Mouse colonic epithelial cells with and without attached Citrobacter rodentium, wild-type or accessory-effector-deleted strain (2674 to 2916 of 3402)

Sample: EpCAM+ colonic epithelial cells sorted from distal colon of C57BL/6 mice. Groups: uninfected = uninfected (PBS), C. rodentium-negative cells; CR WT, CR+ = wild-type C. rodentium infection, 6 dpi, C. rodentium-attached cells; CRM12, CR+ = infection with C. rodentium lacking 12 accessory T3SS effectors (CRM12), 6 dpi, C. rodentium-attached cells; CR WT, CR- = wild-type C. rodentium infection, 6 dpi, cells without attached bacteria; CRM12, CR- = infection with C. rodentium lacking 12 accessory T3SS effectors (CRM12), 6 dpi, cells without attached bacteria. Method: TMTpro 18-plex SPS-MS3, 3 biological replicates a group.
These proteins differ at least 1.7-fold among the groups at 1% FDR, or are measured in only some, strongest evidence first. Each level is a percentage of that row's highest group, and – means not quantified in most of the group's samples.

Symbol	Protein id	Name	Organism	uninfected	CR WT, CR+	CRM12, CR+	CR WT, CR-	CRM12, CR-
Nusap1	Q9ERH4	Nucleolar and spindle-associated protein 1	Mus musculus	51	45	49	100	88
Sec61b	Q9CQS8	Protein transport protein Sec61 subunit beta	Mus musculus	48	77	88	92	100
Map2k5	Q9WVS7	Dual specificity mitogen-activated protein kinase kinase 5	Mus musculus	100	51	49	47	51
Baiap2	Q8BKX1	BAR/IMD domain-containing adapter protein 2	Mus musculus	49	97	100	68	78
Slc25a36	Q922G0	Solute carrier family 25 member 36	Mus musculus	100	50	67	86	80
Aprt	P08030	Adenine phosphoribosyltransferase	Mus musculus	100	53	51	52	51
Mblac1	Q8BWY4	Metallo-beta-lactamase domain-containing protein 1	Mus musculus	100	58	47	45	54
Apoc1	P34928	Apolipoprotein C-I	Mus musculus	35	80	100	45	47
Zfyve19	Q9DAZ9	Abscission/NoCut checkpoint regulator	Mus musculus	100	54	57	59	71
Vps54	Q5SPW0	Vacuolar protein sorting-associated protein 54	Mus musculus	100	57	50	48	52
Cenpu	Q8C4M7	Centromere protein U	Mus musculus	49	69	73	100	80
Snx2	Q9CWK8	Sorting nexin-2	Mus musculus	100	64	65	55	52
Hspa5	P20029	Endoplasmic reticulum chaperone BiP	Mus musculus	52	78	85	89	100
sohB	D2TL42	Probable protease	Citrobacter rodentium	–	100	44	–	–
Flna	Q8BTM8	Filamin-A	Mus musculus	100	98	89	53	53
Rbck1	Q9WUB0	RanBP-type and C3HC4-type zinc finger-containing protein 1	Mus musculus	100	54	57	71	69
Oxct1	Q9D0K2	Succinyl-CoA:3-ketoacid coenzyme A transferase 1, mitochondrial	Mus musculus	100	59	63	53	58
Ngrn	Q99KS2	Neugrin	Mus musculus	52	69	73	93	100
Unc119	Q9Z2R6	Protein unc-119 homolog A	Mus musculus	100	36	55	65	86
Txnl1	Q8CDN6	Thioredoxin-like protein 1	Mus musculus	100	55	51	83	76
Gnpnat1	Q9JK38	Glucosamine 6-phosphate N-acetyltransferase	Mus musculus	100	51	54	58	54
Trim65	Q8BFW4	E3 ubiquitin-protein ligase TRIM65	Mus musculus	100	56	58	71	63
Slc39a4	Q78IQ7	Zinc transporter ZIP4	Mus musculus	54	97	85	90	100
Slc25a35	Q5SWT3	Solute carrier family 25 member 35	Mus musculus	100	55	64	57	52
Dgkz	Q80UP3	Diacylglycerol kinase zeta	Mus musculus	100	57	56	62	65
Uba1	Q02053	Ubiquitin-like modifier-activating enzyme 1	Mus musculus	100	69	61	56	57
Slc25a5	P51881	ADP/ATP translocase 2	Mus musculus	100	62	64	57	62
Naga	Q9QWR8	Alpha-N-acetylgalactosaminidase	Mus musculus	100	64	74	56	71
Aldh7a1	Q9DBF1	Alpha-aminoadipic semialdehyde dehydrogenase	Mus musculus	100	56	66	65	71
Ndufa5	Q9CPP6	NADH dehydrogenase [ubiquinone] 1 alpha subcomplex subunit 5	Mus musculus	100	55	64	60	70
Smad2	Q62432	Mothers against decapentaplegic homolog 2	Mus musculus	100	46	51	62	61
Suclg1	Q9WUM5	Succinate--CoA ligase [ADP/GDP-forming] subunit alpha, mitochondrial	Mus musculus	100	55	66	56	61
Map4k3	Q99JP0	Mitogen-activated protein kinase kinase kinase kinase 3	Mus musculus	100	64	61	57	60
Tmx4	Q8C0L0	Thioredoxin-related transmembrane protein 4	Mus musculus	100	55	65	71	74
Mep1b	Q61847	Meprin A subunit beta	Mus musculus	100	65	71	51	70
Cdk16	Q04735	Cyclin-dependent kinase 16	Mus musculus	100	48	55	64	66
Dbt	P53395	Lipoamide acyltransferase component of branched-chain alpha-keto acid dehydrogenase complex, mitochondrial	Mus musculus	100	56	64	60	69
Vps52	Q8C754	Vacuolar protein sorting-associated protein 52 homolog	Mus musculus	100	62	53	51	51
Irak2	Q8CFA1	Interleukin-1 receptor-associated kinase-like 2	Mus musculus	100	61	63	55	52
Nudt2	P56380	Bis(5'-nucleosyl)-tetraphosphatase [asymmetrical]	Mus musculus	100	53	59	61	61
Glrx3	Q9CQM9	Glutaredoxin-3	Mus musculus	83	55	49	100	90
Rps6ka1	P18653	Ribosomal protein S6 kinase alpha-1	Mus musculus	100	47	48	55	53
Ehbp1l1	Q99MS7	EH domain-binding protein 1-like protein 1	Mus musculus	100	70	62	52	56
Arhgap18	Q8K0Q5	Rho GTPase-activating protein 18	Mus musculus	100	67	56	52	50
Suv39h2	Q9EQQ0	Histone-lysine N-methyltransferase SUV39H2	Mus musculus	47	67	64	100	78
Idh3g	P70404	Isocitrate dehydrogenase [NAD] subunit gamma 1, mitochondrial	Mus musculus	100	56	65	56	65
Ltf	P08071	Lactotransferrin	Mus musculus	30	100	51	73	37
Rhof	Q8BYP3	Rho-related GTP-binding protein RhoF	Mus musculus	100	71	75	48	62
Zyx	Q62523	Zyxin	Mus musculus	100	70	60	56	55
Phf6	Q9D4J7	PHD finger protein 6	Mus musculus	57	75	74	100	84
Aldh1l2	Q8K009	Mitochondrial 10-formyltetrahydrofolate dehydrogenase	Mus musculus	51	88	81	100	90
Flot2	Q60634	Flotillin-2	Mus musculus	58	79	82	100	99
Letmd1	Q924L1	LETM1 domain-containing protein 1	Mus musculus	100	57	63	56	55
Ndst1	Q3UHN9	Bifunctional heparan sulfate N-deacetylase/N-sulfotransferase 1	Mus musculus	57	100	94	94	94
Hoga1	Q9DCU9	4-hydroxy-2-oxoglutarate aldolase, mitochondrial	Mus musculus	100	59	75	51	61
Mboat1	Q8BH98	Membrane-bound glycerophospholipid O-acyltransferase 1	Mus musculus	100	62	69	47	46
Dpp3	Q99KK7	Dipeptidyl peptidase 3	Mus musculus	100	52	53	79	72
Serpind1	P49182	Heparin cofactor 2	Mus musculus	71	100	79	47	45
Krt20	Q9D312	Keratin, type I cytoskeletal 20	Mus musculus	100	97	90	51	66
Apoo	Q9DCZ4	MICOS complex subunit Mic26	Mus musculus	100	59	61	55	64
Arhgdia	Q99PT1	Rho GDP-dissociation inhibitor 1	Mus musculus	100	49	50	56	55
Gla	P51569	Alpha-galactosidase A	Mus musculus	100	58	71	66	73
Tpp1	O89023	Tripeptidyl-peptidase 1	Mus musculus	100	46	49	49	51
Lancl2	Q9JJK2	LanC-like protein 2	Mus musculus	100	54	50	56	55
Kif3b	Q61771	Kinesin-like protein KIF3B	Mus musculus	100	68	63	55	59
Myo1a	O88329	Unconventional myosin-Ia	Mus musculus	100	67	72	57	68
Tanc2	A2A690	Protein TANC2	Mus musculus	100	54	66	49	61
Hnrnpa3	Q8BG05	Heterogeneous nuclear ribonucleoprotein A3	Mus musculus	100	62	51	65	65
Slc30a1	Q60738	Proton-coupled zinc antiporter SLC30A1	Mus musculus	100	57	69	53	69
Ndufa10	Q99LC3	NADH dehydrogenase [ubiquinone] 1 alpha subcomplex subunit 10, mitochondrial	Mus musculus	100	57	68	58	67
Pdcd10	Q8VE70	Programmed cell death protein 10	Mus musculus	100	48	58	45	51
Dvl1	P51141	Segment polarity protein dishevelled homolog DVL-1	Mus musculus	100	51	58	61	56
Pwwp3a	Q6DID5	PWWP domain-containing DNA repair factor 3A	Mus musculus	62	54	45	93	100
Prpsap1	Q9D0M1	Phosphoribosyl pyrophosphate synthase-associated protein 1	Mus musculus	100	65	50	79	76
Ddx49	Q4FZF3	Probable ATP-dependent RNA helicase DDX49	Mus musculus	55	70	61	100	88
Taldo1	Q93092	Transaldolase	Mus musculus	100	61	43	78	67
Pmvk	Q9D1G2	Phosphomevalonate kinase	Mus musculus	53	88	74	100	91
Mapre1	Q61166	Microtubule-associated protein RP/EB family member 1	Mus musculus	100	61	48	60	61
Tuba1c	P68373	Tubulin alpha-1C chain	Mus musculus	100	46	46	65	66
Flvcr1	B2RXV4	Choline/ethanolamine transporter FLVCR1	Mus musculus	43	85	95	100	98
Nmral1	Q8K2T1	NmrA-like family domain-containing protein 1	Mus musculus	100	60	53	62	60
Eml4	Q3UMY5	Echinoderm microtubule-associated protein-like 4	Mus musculus	100	57	49	65	64
Ndrg2	Q9QYG0	Protein NDRG2	Mus musculus	100	64	62	54	59
Lpin1	Q91ZP3	Phosphatidate phosphatase LPIN1	Mus musculus	40	100	98	83	70
Gsk3a	Q2NL51	Glycogen synthase kinase-3 alpha	Mus musculus	100	64	60	54	54
Aldh16a1	Q571I9	Aldehyde dehydrogenase family 16 member A1	Mus musculus	100	53	50	92	86
Tnpo2	Q99LG2	Transportin-2	Mus musculus	100	50	44	69	61
Xrcc6	P23475	X-ray repair cross-complementing protein 6	Mus musculus	100	54	57	73	74
Scpep1	Q920A5	Retinoid-inducible serine carboxypeptidase	Mus musculus	100	56	56	66	65
Chgb	P16014	Secretogranin-1	Mus musculus	65	36	54	100	84
Lrrc57	Q9D1G5	Leucine-rich repeat-containing protein 57	Mus musculus	100	75	72	53	57
Slc25a23	Q6GQS1	Mitochondrial adenyl nucleotide antiporter SLC25A23	Mus musculus	100	56	62	52	61
Ubap1	Q8BH48	Ubiquitin-associated protein 1	Mus musculus	100	51	50	84	83
Mtmr6	Q8VE11	Phosphatidylinositol-3,5-bisphosphate 3-phosphatase MTMR6	Mus musculus	100	53	52	58	57
Ppia	P17742	Peptidyl-prolyl cis-trans isomerase A	Mus musculus	100	58	53	72	76
Ehmt1	Q5DW34	Histone-lysine N-methyltransferase EHMT1	Mus musculus	52	70	73	100	81
Ttc39b	Q8BYY4	Tetratricopeptide repeat protein 39B	Mus musculus	100	48	47	50	47
Ugt1a7	Q6ZQM8	UDP-glucuronosyltransferase 1A7	Mus musculus	100	58	65	59	62
Ap3d1	O54774	AP-3 complex subunit delta-1	Mus musculus	100	59	57	57	57
Cgnl1	Q6AW69	Cingulin-like protein 1	Mus musculus	53	100	75	80	86
Mief1	Q8BGV8	Mitochondrial dynamics protein MID51	Mus musculus	100	56	56	50	59
Herc4	Q6PAV2	Probable E3 ubiquitin-protein ligase HERC4	Mus musculus	100	56	52	56	50
Arhgap26	Q6ZQ82	Rho GTPase-activating protein 26	Mus musculus	100	53	59	60	61
Sidt1	Q6AXF6	SID1 transmembrane family member 1	Mus musculus	50	91	80	100	92
Enpp1	P06802	Ectonucleotide pyrophosphatase/phosphodiesterase family member 1	Mus musculus	50	63	69	100	96
Pomp	Q9CQT5	Proteasome maturation protein	Mus musculus	100	54	51	84	83
Ptk7	Q8BKG3	Inactive tyrosine-protein kinase 7	Mus musculus	52	54	60	100	89
Uqcc5	Q8C1Q6	Ubiquinol-cytochrome c reductase complex assembly factor 5	Mus musculus	46	56	65	89	100
Sipa1l1	Q8C0T5	Signal-induced proliferation-associated 1-like protein 1	Mus musculus	56	100	85	72	71
Oxsm	Q9D404	3-oxoacyl-[acyl-carrier-protein] synthase, mitochondrial	Mus musculus	100	60	66	56	63
Chuk	Q60680	Inhibitor of nuclear factor kappa-B kinase subunit alpha	Mus musculus	100	53	56	59	60
Ctsa	P16675	Lysosomal protective protein	Mus musculus	100	56	67	64	78
atpB	D2THA0	ATP synthase subunit a	Citrobacter rodentium	–	100	52	–	–
Mark2	Q05512	Serine/threonine-protein kinase MARK2	Mus musculus	100	53	54	59	59
Dohh	Q99LN9	Deoxyhypusine hydroxylase	Mus musculus	59	49	55	100	83
Prep	Q9QUR6	Prolyl endopeptidase	Mus musculus	100	53	57	92	84
Srgap1	Q91Z69	SLIT-ROBO Rho GTPase-activating protein 1	Mus musculus	100	66	65	55	62
Coro1a	O89053	Coronin-1A	Mus musculus	100	83	82	49	54
Clmn	Q8C5W0	Calmin	Mus musculus	58	100	96	54	56
Ttll12	Q3UDE2	Tubulin--tyrosine ligase-like protein 12	Mus musculus	100	57	46	51	56
Vapa	Q9WV55	Vesicle-associated membrane protein-associated protein A	Mus musculus	52	99	100	71	80
Serac1	Q3U213	Protein SERAC1	Mus musculus	100	62	63	56	62
Amfr	Q9R049	E3 ubiquitin-protein ligase AMFR	Mus musculus	49	100	77	63	65
Fcgrt	Q61559	IgG receptor FcRn large subunit p51	Mus musculus	100	53	56	53	58
Mllt10	O54826	Protein AF-10	Mus musculus	56	86	86	100	90
Helb	Q6NVF4	DNA helicase B	Mus musculus	100	77	70	62	57
Plin3	Q9DBG5	Perilipin-3	Mus musculus	61	56	51	100	97
Tars1	Q9D0R2	Threonine--tRNA ligase 1, cytoplasmic	Mus musculus	100	54	54	63	60
Ptges2	Q8BWM0	Prostaglandin E synthase 2	Mus musculus	100	77	82	49	59
Qsox1	Q8BND5	Sulfhydryl oxidase 1	Mus musculus	96	100	96	55	59
Bcl10	Q9Z0H7	B-cell lymphoma/leukemia 10	Mus musculus	98	51	64	90	100
Pars2	Q8CFI5	Probable proline--tRNA ligase, mitochondrial	Mus musculus	100	57	67	66	74
Ndufb4	Q9CQC7	NADH dehydrogenase [ubiquinone] 1 beta subcomplex subunit 4	Mus musculus	100	57	65	58	65
Ep400	Q8CHI8	E1A-binding protein p400	Mus musculus	55	72	71	100	82
Ptma	P26350	Prothymosin alpha	Mus musculus	45	48	52	100	78
Sh3bp4	Q921I6	SH3 domain-binding protein 4	Mus musculus	54	77	75	100	96
Ube2n	P61089	Ubiquitin-conjugating enzyme E2 N	Mus musculus	100	71	64	51	57
Mif	P34884	Macrophage migration inhibitory factor	Mus musculus	100	59	47	92	93
Tnfaip1	O70479	BTB/POZ domain-containing adapter for CUL3-mediated RhoA degradation protein 2	Mus musculus	100	37	57	40	58
Sh3gl1	Q62419	Endophilin-A2	Mus musculus	74	64	56	100	96
R3hcc1l	Q8BJM3	Coiled-coil domain-containing protein R3HCC1L	Mus musculus	100	60	51	72	64
Rit1	P70426	GTP-binding protein Rit1	Mus musculus	100	92	78	54	65
Casc3	Q8K3W3	Protein CASC3	Mus musculus	100	65	54	60	72
Stk38	Q91VJ4	Serine/threonine-protein kinase 38	Mus musculus	100	56	50	65	60
Ptgr1	Q91YR9	Prostaglandin reductase 1	Mus musculus	100	57	44	64	57
Braf	P28028	Serine/threonine-protein kinase B-raf	Mus musculus	100	49	53	54	59
Ndufs7	Q9DC70	NADH dehydrogenase [ubiquinone] iron-sulfur protein 7, mitochondrial	Mus musculus	100	63	66	58	67
Srfbp1	Q9CZ91	Serum response factor-binding protein 1	Mus musculus	48	56	53	100	96
Pank3	Q8R2W9	Pantothenate kinase 3	Mus musculus	68	100	74	44	47
Top1mt	Q8R4U6	DNA topoisomerase I, mitochondrial	Mus musculus	50	69	81	100	93
Ndel1	Q9ERR1	Nuclear distribution protein nudE-like 1	Mus musculus	100	61	63	57	61
Cyrib	Q921M7	CYFIP-related Rac1 interactor B	Mus musculus	100	65	69	54	51
Zdhhc12	Q8VC90	Palmitoyltransferase ZDHHC12	Mus musculus	48	92	89	100	96
Exosc9	Q9JHI7	Exosome complex component RRP45	Mus musculus	57	63	65	100	91
Ybx3	Q9JKB3	Y-box-binding protein 3	Mus musculus	57	49	45	80	100
Efl1	Q8C0D5	Elongation factor-like GTPase 1	Mus musculus	100	54	51	61	59
Cs	Q9CZU6	Citrate synthase, mitochondrial	Mus musculus	100	59	62	52	62
Cox6c	Q9CPQ1	Cytochrome c oxidase subunit 6C	Mus musculus	100	60	68	56	68
Insl5	Q9WUG6	Insulin-like peptide INSL5	Mus musculus	64	42	66	100	95
Dag1	Q62165	Dystroglycan 1	Mus musculus	54	68	76	100	94
Rwdd4	Q9CPR1	RWD domain-containing protein 4	Mus musculus	45	100	99	85	79
Phf14	Q9D4H9	PHD finger protein 14	Mus musculus	51	86	87	100	91
Wtap	Q9ER69	Pre-mRNA-splicing regulator WTAP	Mus musculus	55	89	95	100	96
Sarnp	Q9D1J3	SAP domain-containing ribonucleoprotein	Mus musculus	100	56	54	83	81
Ano7	Q14AT5	Anoctamin-7	Mus musculus	69	100	86	48	46
Mtch2	Q791V5	Mitochondrial carrier homolog 2	Mus musculus	100	56	56	53	52
Tm4sf20	Q9CQY8	Transmembrane 4 L6 family member 20	Mus musculus	71	100	93	53	56
Suz12	Q80U70	Polycomb protein Suz12	Mus musculus	58	69	76	100	92
Sharpin	Q91WA6	Sharpin	Mus musculus	100	56	54	75	70
Coq8a	Q60936	Atypical kinase COQ8A, mitochondrial	Mus musculus	94	52	77	95	100
Baiap2l2	Q80Y61	BAR/IMD domain-containing adapter protein 2-like 2	Mus musculus	54	59	55	100	69
Ica1	P97411	Islet cell autoantigen 1	Mus musculus	100	50	47	63	55
Wiz	O88286	Protein Wiz	Mus musculus	53	70	67	100	83
Tmem43	Q9DBS1	Transmembrane protein 43	Mus musculus	82	100	90	56	57
Fv1	P70213	Friend virus susceptibility protein 1	Mus musculus	41	68	75	100	85
Orc5	Q9WUV0	Origin recognition complex subunit 5	Mus musculus	50	61	66	100	79
Kif3a	P28741	Kinesin-like protein KIF3A	Mus musculus	100	82	76	55	62
Pea15	Q62048	Astrocytic phosphoprotein PEA-15	Mus musculus	100	50	45	68	73
Coa7	Q921H9	Cytochrome c oxidase assembly factor 7	Mus musculus	100	54	47	63	66
Tpd52	Q62393	Tumor protein D52	Mus musculus	100	50	49	63	66
Ywhag	P61982	14-3-3 protein gamma	Mus musculus	100	52	52	72	77
Tmem177	Q8BPE4	Transmembrane protein 177	Mus musculus	100	49	57	59	51
Tor4a	Q8BH02	Torsin-4A	Mus musculus	57	74	72	100	94
Serpinh1	P19324	Serpin H1	Mus musculus	71	100	87	53	38
Mios	Q8VE19	GATOR2 complex protein MIOS	Mus musculus	100	56	61	58	63
Gopc	Q8BH60	Golgi-associated PDZ and coiled-coil motif-containing protein	Mus musculus	100	55	45	61	55
Nasp	Q99MD9	Nuclear autoantigenic sperm protein	Mus musculus	64	60	49	100	81
Atp2b1	G5E829	Plasma membrane calcium-transporting ATPase 1	Mus musculus	100	68	74	57	67
Cttn	Q60598	Src substrate cortactin	Mus musculus	89	100	89	55	64
Cebpa	P53566	CCAAT/enhancer-binding protein alpha	Mus musculus	51	59	57	100	89
Mta1	Q8K4B0	Metastasis-associated protein MTA1	Mus musculus	55	66	70	100	89
Ndufb3	Q9CQZ6	NADH dehydrogenase [ubiquinone] 1 beta subcomplex subunit 3	Mus musculus	100	58	66	59	67
Stap2	Q8R0L1	Signal-transducing adaptor protein 2	Mus musculus	78	100	56	70	54
Ugt2a3	Q8BWQ1	UDP-glucuronosyltransferase 2A3	Mus musculus	100	50	62	51	55
Tsc1	Q9EP53	Hamartin	Mus musculus	100	57	52	70	64
Pbdc1	Q9D0B6	Protein PBDC1	Mus musculus	75	58	52	100	86
Gcg	P55095	Pro-glucagon	Mus musculus	47	41	50	100	89
Ranbp1	P34022	Ran-specific GTPase-activating protein	Mus musculus	100	53	56	85	90
Blvra	Q9CY64	Biliverdin reductase A	Mus musculus	100	63	51	58	52
Pdlim5	Q8CI51	PDZ and LIM domain protein 5	Mus musculus	100	57	58	60	58
Ccdc68	Q8BVC4	Coiled-coil domain-containing protein 68	Mus musculus	100	98	100	57	66
Znf622	Q91VY9	Cytoplasmic 60S subunit biogenesis factor ZNF622	Mus musculus	100	83	90	57	64
Ndufs4	Q9CXZ1	NADH dehydrogenase [ubiquinone] iron-sulfur protein 4, mitochondrial	Mus musculus	100	56	66	55	63
Chmp2b	Q8BJF9	Charged multivesicular body protein 2b	Mus musculus	100	49	67	85	93
Uckl1	Q91YL3	Uridine-cytidine kinase-like 1	Mus musculus	100	56	58	52	62
Nob1	Q8BW10	RNA-binding protein NOB1	Mus musculus	55	83	82	100	80
St6gal1	Q64685	Beta-galactoside alpha-2,6-sialyltransferase 1	Mus musculus	74	100	96	48	52
Ercc6l	Q8BHK9	DNA excision repair protein ERCC-6-like	Mus musculus	49	80	63	99	100
Rybp	Q8CCI5	RING1 and YY1-binding protein	Mus musculus	100	59	56	58	56
Hspa12a	Q8K0U4	Heat shock 70 kDa protein 12A	Mus musculus	64	100	68	54	49
Tomm40l	Q9CZR3	Mitochondrial import receptor subunit TOM40B	Mus musculus	100	56	64	55	54
Gdap2	Q9DBL2	Ganglioside-induced differentiation-associated protein 2	Mus musculus	100	55	51	73	70
Casp8	O89110	Caspase-8	Mus musculus	88	56	46	100	94
Plek2	Q9WV52	Pleckstrin-2	Mus musculus	57	81	72	100	79
Tbc1d1	Q60949	TBC1 domain family member 1	Mus musculus	83	100	80	62	53
Eif2s1	Q6ZWX6	Eukaryotic translation initiation factor 2 subunit 1	Mus musculus	100	70	65	56	65
Rpp38	Q80UU2	Ribonuclease P protein subunit p38	Mus musculus	54	68	70	100	96
Epb41l4b	Q9JMC8	Band 4.1-like protein 4B	Mus musculus	100	69	68	55	56
Impa2	Q91UZ5	Inositol monophosphatase 2	Mus musculus	100	54	49	58	58
Fgfr1op2	Q9CRA9	FGFR1 oncogene partner 2 homolog	Mus musculus	53	94	100	75	79
Chmp2a	Q9DB34	Charged multivesicular body protein 2a	Mus musculus	78	54	66	96	100
Pfas	Q5SUR0	Phosphoribosylformylglycinamidine synthase	Mus musculus	100	51	48	69	67
Rin1	Q921Q7	Ras and Rab interactor 1	Mus musculus	100	49	42	51	55
Svil	Q8K4L3	Supervillin	Mus musculus	48	70	66	100	63
Slc25a45	Q8CFJ7	Solute carrier family 25 member 45	Mus musculus	100	50	60	58	61
Q6PIU9	Q6PIU9	Uncharacterized protein FLJ45252 homolog	Mus musculus	100	77	74	53	58
Ephb4	P54761	Ephrin type-B receptor 4	Mus musculus	58	55	63	100	91
Ate1	Q9Z2A5	Arginyl-tRNA--protein transferase 1	Mus musculus	100	60	53	70	67
Dennd2b	Q924W7	DENN domain-containing protein 2B	Mus musculus	100	57	57	46	60
Rps6ka5	Q8C050	Ribosomal protein S6 kinase alpha-5	Mus musculus	100	67	61	61	55
Mapk1	P63085	Mitogen-activated protein kinase 1	Mus musculus	100	59	59	52	56
Rraga	Q80X95	Ras-related GTP-binding protein A	Mus musculus	100	66	65	52	59
Ccdc12	Q8R344	Coiled-coil domain-containing protein 12	Mus musculus	53	85	93	100	98
Smarca5	Q91ZW3	SWI/SNF-related matrix-associated actin-dependent regulator of chromatin subfamily A member 5	Mus musculus	56	72	80	100	92
Wasf2	Q8BH43	Actin-binding protein WASF2	Mus musculus	100	56	58	53	64
Osbpl3	Q9DBS9	Oxysterol-binding protein-related protein 3	Mus musculus	100	70	65	54	62
Pard6b	Q9JK83	Partitioning defective 6 homolog beta	Mus musculus	100	61	66	54	53
Hsd17b10	O08756	3-hydroxyacyl-CoA dehydrogenase type-2	Mus musculus	100	57	70	62	69
Tagln2	Q9WVA4	Transgelin-2	Mus musculus	100	51	49	65	73
Ghitm	Q91VC9	Growth hormone-inducible transmembrane protein	Mus musculus	100	53	67	65	70
Casp7	P97864	Caspase-7	Mus musculus	100	57	51	73	71
Tk1	P04184	Thymidine kinase, cytosolic	Mus musculus	45	58	74	100	92
Smap2	Q7TN29	Stromal membrane-associated protein 2	Mus musculus	100	59	55	60	61